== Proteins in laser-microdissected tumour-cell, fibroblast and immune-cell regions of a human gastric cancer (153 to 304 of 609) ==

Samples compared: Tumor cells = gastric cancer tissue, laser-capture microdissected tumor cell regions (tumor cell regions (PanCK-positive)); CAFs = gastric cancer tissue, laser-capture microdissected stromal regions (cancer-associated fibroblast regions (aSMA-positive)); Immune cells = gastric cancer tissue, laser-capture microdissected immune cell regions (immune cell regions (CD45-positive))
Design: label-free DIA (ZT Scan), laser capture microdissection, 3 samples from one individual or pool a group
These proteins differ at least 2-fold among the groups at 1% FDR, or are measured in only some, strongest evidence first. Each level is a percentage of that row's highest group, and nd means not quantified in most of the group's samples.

LGALS3BP [Q08380] | Tumor cells = 100, CAFs = 72, Immune cells = 20
AHSG [P02765] | Tumor cells = 23, CAFs = 100, Immune cells = 36
LCN2 [P80188] | Tumor cells = 100, CAFs = 35, Immune cells = 16
FERMT3 [Q86UX7] | Tumor cells = 21, CAFs = 35, Immune cells = 100
PGAM1 [P18669] | Tumor cells = 25, CAFs = 96, Immune cells = 100
CNN2 [Q99439] | Tumor cells = 23, CAFs = 100, Immune cells = 92
PPL [O60437] | Tumor cells = 100, CAFs = 44, Immune cells = 17
TNC [P24821] | Tumor cells = 22, CAFs = 100, Immune cells = 8
NNMT [P40261] | Tumor cells = 11, CAFs = 100, Immune cells = 25
FLNB [O75369] | Tumor cells = 19, CAFs = 100, Immune cells = 17
F13A1 [P00488] | Tumor cells = 14, CAFs = 100, Immune cells = 31
AFG3L2 [Q9Y4W6] | Tumor cells = 100, CAFs = 23, Immune cells = 27
OGN [P20774] | Tumor cells = 14, CAFs = 100, Immune cells = 29
MYO1C [O00159] | Tumor cells = 25, CAFs = 100, Immune cells = 32
PDLIM5 [Q96HC4] | Tumor cells = 23, CAFs = 100, Immune cells = 34
SYNE1 [Q8NF91] | Tumor cells = nd, CAFs = 100, Immune cells = 9
CSRP2 [Q16527] | Tumor cells = nd, CAFs = 100, Immune cells = 12
CNN3 [Q15417] | Tumor cells = nd, CAFs = 100, Immune cells = 19
MAP1B [P46821] | Tumor cells = nd, CAFs = 100, Immune cells = 18
IGKC [P01834] | Tumor cells = 17, CAFs = 100, Immune cells = 25
CORO1C [Q9ULV4] | Tumor cells = 18, CAFs = 100, Immune cells = 36
APOA1 [P02647] | Tumor cells = 25, CAFs = 100, Immune cells = 40
PBXIP1 [Q96AQ6] | Tumor cells = 100, CAFs = 40, Immune cells = 22
IGHV4-61/IGHV4-39/IGHV4-59/… [A0A0C4DH41] | Tumor cells = 26, CAFs = 100, Immune cells = 31
FGG [P02679] | Tumor cells = 22, CAFs = 100, Immune cells = 46
APRT [P07741] | Tumor cells = 19, CAFs = 59, Immune cells = 100
RAC1 [P63000] | Tumor cells = 25, CAFs = 56, Immune cells = 100
TM9SF4 [Q92544] | Tumor cells = 100, CAFs = 18, Immune cells = 23
HTATIP2 [Q9BUP3] | Tumor cells = 100, CAFs = 34, Immune cells = 23
IGHM [P01871] | Tumor cells = 21, CAFs = 100, Immune cells = 54
VIM [P08670] | Tumor cells = 20, CAFs = 93, Immune cells = 100
PARP1 [P09874] | Tumor cells = 40, CAFs = 23, Immune cells = 100
GSTK1 [Q9Y2Q3] | Tumor cells = 100, CAFs = 26, Immune cells = 44
SORD [Q00796] | Tumor cells = 100, CAFs = 22, Immune cells = 24
GNAI2 [P04899] | Tumor cells = 28, CAFs = 73, Immune cells = 100
LRRC59 [Q96AG4] | Tumor cells = 100, CAFs = 30, Immune cells = 20
SH3BGRL3 [Q9H299] | Tumor cells = 23, CAFs = 42, Immune cells = 100
H2AC20/H2AC18 [Q16777] | Tumor cells = 14, CAFs = 30, Immune cells = 100
LYZ [P61626] | Tumor cells = 100, CAFs = 26, Immune cells = 11
CYB5R3 [P00387] | Tumor cells = 30, CAFs = 100, Immune cells = 39
FTH1 [P02794] | Tumor cells = 23, CAFs = 100, Immune cells = 38
ELN [P15502] | Tumor cells = nd, CAFs = 100, Immune cells = 22
THY1 [P04216] | Tumor cells = 24, CAFs = 100, Immune cells = 42
EPPK1 [P58107] | Tumor cells = 100, CAFs = 52, Immune cells = 25
HMGB1 [P09429] | Tumor cells = 17, CAFs = 41, Immune cells = 100
LIMS1 [P48059] | Tumor cells = 24, CAFs = 100, Immune cells = 24
IDH1 [O75874] | Tumor cells = 100, CAFs = 39, Immune cells = 23
HSD17B4 [P51659] | Tumor cells = 100, CAFs = 20, Immune cells = 19
HSPB6 [O14558] | Tumor cells = nd, CAFs = 100, Immune cells = 12
PYCR1 [P32322] | Tumor cells = 100, CAFs = nd, Immune cells = 17
IGKV4-1 [P06312] | Tumor cells = 21, CAFs = 100, Immune cells = 31
TMSB4X [P62328] | Tumor cells = 21, CAFs = 52, Immune cells = 100
SERPING1 [P05155] | Tumor cells = 22, CAFs = 100, Immune cells = 35
CYB5R1 [Q9UHQ9] | Tumor cells = 100, CAFs = 26, Immune cells = 20
EPHX1 [P07099] | Tumor cells = 100, CAFs = 51, Immune cells = 27
SPR [P35270] | Tumor cells = 100, CAFs = 53, Immune cells = 19
FHL1 [Q13642] | Tumor cells = nd, CAFs = 100, Immune cells = 23
SERPINA1 [P01009] | Tumor cells = 27, CAFs = 100, Immune cells = 40
ANXA3 [P12429] | Tumor cells = 100, CAFs = 14, Immune cells = 22
TF [P02787] | Tumor cells = 26, CAFs = 100, Immune cells = 42
SQOR [Q9Y6N5] | Tumor cells = 100, CAFs = 28, Immune cells = 40
LMNA [P02545] | Tumor cells = 93, CAFs = 100, Immune cells = 31
MSN [P26038] | Tumor cells = 31, CAFs = 69, Immune cells = 100
TGFB1I1 [O43294] | Tumor cells = 11, CAFs = 100, Immune cells = 11
LDHB [P07195] | Tumor cells = 27, CAFs = 77, Immune cells = 100
ECHS1 [P30084] | Tumor cells = 100, CAFs = 28, Immune cells = 42
GNG12 [Q9UBI6] | Tumor cells = 41, CAFs = 100, Immune cells = 25
NQO1 [P15559] | Tumor cells = 100, CAFs = 22, Immune cells = 19
C3 [P01024] | Tumor cells = 29, CAFs = 100, Immune cells = 38
WDR1 [O75083] | Tumor cells = 31, CAFs = 100, Immune cells = 72
C4A [P0C0L4] | Tumor cells = 26, CAFs = 100, Immune cells = 49
NAMPT [P43490] | Tumor cells = 36, CAFs = 100, Immune cells = 23
CLIC4 [Q9Y696] | Tumor cells = 24, CAFs = 100, Immune cells = 51
POSTN [Q15063] | Tumor cells = 19, CAFs = 100, Immune cells = 21
IGKV3-20 [P01619] | Tumor cells = 24, CAFs = 100, Immune cells = 40
ACTN4 [O43707] | Tumor cells = 28, CAFs = 100, Immune cells = 38
CROCC [Q5TZA2] | Tumor cells = 40, CAFs = 11, Immune cells = 100
SORBS1 [Q9BX66] | Tumor cells = nd, CAFs = 100, Immune cells = 10
IGLV1-47 [P01700] | Tumor cells = 28, CAFs = 100, Immune cells = 28
LAMB2 [P55268] | Tumor cells = 34, CAFs = 100, Immune cells = 16
MAL2 [Q969L2] | Tumor cells = 100, CAFs = 14, Immune cells = nd
FGB [P02675] | Tumor cells = 22, CAFs = 100, Immune cells = 43
MTCH2 [Q9Y6C9] | Tumor cells = 100, CAFs = 26, Immune cells = 28
NPNT [Q6UXI9] | Tumor cells = nd, CAFs = 100, Immune cells = 14
IGHG2 [P01859] | Tumor cells = 19, CAFs = 100, Immune cells = 30
HLA-DRA [P01903] | Tumor cells = 43, CAFs = 25, Immune cells = 100
LMCD1 [Q9NZU5] | Tumor cells = nd, CAFs = 100, Immune cells = 17
SWAP70 [Q9UH65] | Tumor cells = 36, CAFs = 27, Immune cells = 100
EHD1 [Q9H4M9] | Tumor cells = 27, CAFs = 46, Immune cells = 100
POR [P16435] | Tumor cells = 100, CAFs = 44, Immune cells = 32
COL10A1 [Q03692] | Tumor cells = nd, CAFs = 100, Immune cells = 14
LRPPRC [P42704] | Tumor cells = 100, CAFs = 29, Immune cells = 31
HPX [P02790] | Tumor cells = 26, CAFs = 100, Immune cells = 37
AKR1B10 [O60218] | Tumor cells = 100, CAFs = 34, Immune cells = 23
S100A11 [P31949] | Tumor cells = 100, CAFs = 56, Immune cells = 32
PSME3 [P61289] | Tumor cells = 100, CAFs = 27, Immune cells = 32
IGLV3-19 [P01714] | Tumor cells = 31, CAFs = 100, Immune cells = 27
GPD2 [P43304] | Tumor cells = 100, CAFs = 27, Immune cells = 32
TCIRG1 [Q13488] | Tumor cells = 100, CAFs = 28, Immune cells = 20
GOT2 [P00505] | Tumor cells = 100, CAFs = 33, Immune cells = 40
SYNPO2 [Q9UMS6] | Tumor cells = nd, CAFs = 100, Immune cells = 16
TES [Q9UGI8] | Tumor cells = 28, CAFs = 100, Immune cells = 69
DEFA1/DEFA3 [P59665] | Tumor cells = 28, CAFs = 100, Immune cells = 27
MYL12B/MYL12A [O14950] | Tumor cells = 33, CAFs = 100, Immune cells = 50
STOM [P27105] | Tumor cells = 30, CAFs = 100, Immune cells = 31
SLC25A5 [P05141] | Tumor cells = 100, CAFs = 33, Immune cells = 30
GBA1 [P04062] | Tumor cells = 53, CAFs = 100, Immune cells = 13
IGHG1 [P01857] | Tumor cells = 23, CAFs = 100, Immune cells = 26
SLC25A6 [P12236] | Tumor cells = 100, CAFs = 42, Immune cells = 28
CDC5L [Q99459] | Tumor cells = 30, CAFs = 100, Immune cells = 73
SARS1 [P49591] | Tumor cells = 25, CAFs = 74, Immune cells = 100
VCAN [P13611] | Tumor cells = 23, CAFs = 100, Immune cells = 22
NAP1L4 [Q99733] | Tumor cells = 27, CAFs = 51, Immune cells = 100
ANXA5 [P08758] | Tumor cells = 46, CAFs = 100, Immune cells = 34
HLA-DRB1 [P01911] | Tumor cells = 45, CAFs = 26, Immune cells = 100
TUBA4A [P68366] | Tumor cells = 100, CAFs = 32, Immune cells = 72
GALE [Q14376] | Tumor cells = 100, CAFs = 83, Immune cells = 20
ALB [P02768] | Tumor cells = 24, CAFs = 100, Immune cells = 36
RRBP1 [Q9P2E9] | Tumor cells = 100, CAFs = 58, Immune cells = 29
HNRNPU [Q00839] | Tumor cells = 46, CAFs = 35, Immune cells = 100
SCARB2 [Q14108] | Tumor cells = 100, CAFs = 60, Immune cells = 33
IGLC2/IGLC3 [P0DOY2] | Tumor cells = 21, CAFs = 100, Immune cells = 25
HLA-DQB1 [P01920] | Tumor cells = 36, CAFs = 27, Immune cells = 100
HSPB1 [P04792] | Tumor cells = 42, CAFs = 100, Immune cells = 30
IGHV3-49 [A0A0A0MS15] | Tumor cells = 22, CAFs = 100, Immune cells = 25
CPA3 [P15088] | Tumor cells = nd, CAFs = 100, Immune cells = 23
ARHGAP1 [Q07960] | Tumor cells = 57, CAFs = 100, Immune cells = 35
IGKV2-28/IGKV2D-28 [A0A075B6P5] | Tumor cells = 35, CAFs = 100, Immune cells = 29
MYO1D [O94832] | Tumor cells = 35, CAFs = 100, Immune cells = 24
PLS3 [P13797] | Tumor cells = 47, CAFs = 100, Immune cells = 26
NCL [P19338] | Tumor cells = 80, CAFs = 34, Immune cells = 100
PTGIS [Q16647] | Tumor cells = 30, CAFs = 100, Immune cells = 26
CD55 [P08174] | Tumor cells = 17, CAFs = 100, Immune cells = 47
APEX1 [P27695] | Tumor cells = 76, CAFs = 36, Immune cells = 100
PCOLCE [Q15113] | Tumor cells = 30, CAFs = 100, Immune cells = 30
FSCN1 [Q16658] | Tumor cells = 25, CAFs = 67, Immune cells = 100
COASY [Q13057] | Tumor cells = 100, CAFs = 31, Immune cells = 39
THSD4 [Q6ZMP0] | Tumor cells = nd, CAFs = 100, Immune cells = 27
PEX11B [O96011] | Tumor cells = 100, CAFs = nd, Immune cells = 29
C1QC [P02747] | Tumor cells = nd, CAFs = 100, Immune cells = 19
FASN [P49327] | Tumor cells = 100, CAFs = 50, Immune cells = 34
CNDP2 [Q96KP4] | Tumor cells = 100, CAFs = 37, Immune cells = 74
SYNGR2 [O43760] | Tumor cells = 100, CAFs = 29, Immune cells = 66
ANP32A [P39687] | Tumor cells = 45, CAFs = 28, Immune cells = 100
SERPINA3 [P01011] | Tumor cells = 100, CAFs = 73, Immune cells = 31
TPM4 [P67936] | Tumor cells = 33, CAFs = 100, Immune cells = 74
LOXL1 [Q08397] | Tumor cells = nd, CAFs = 100, Immune cells = 15
BROX [Q5VW32] | Tumor cells = 100, CAFs = nd, Immune cells = 28
LAMP2 [P13473] | Tumor cells = 100, CAFs = 37, Immune cells = 27
SAR1B [Q9Y6B6] | Tumor cells = 51, CAFs = 100, Immune cells = 25
CAPN5 [O15484] | Tumor cells = 100, CAFs = 30, Immune cells = nd
ECHDC1 [Q9NTX5] | Tumor cells = 36, CAFs = 35, Immune cells = 100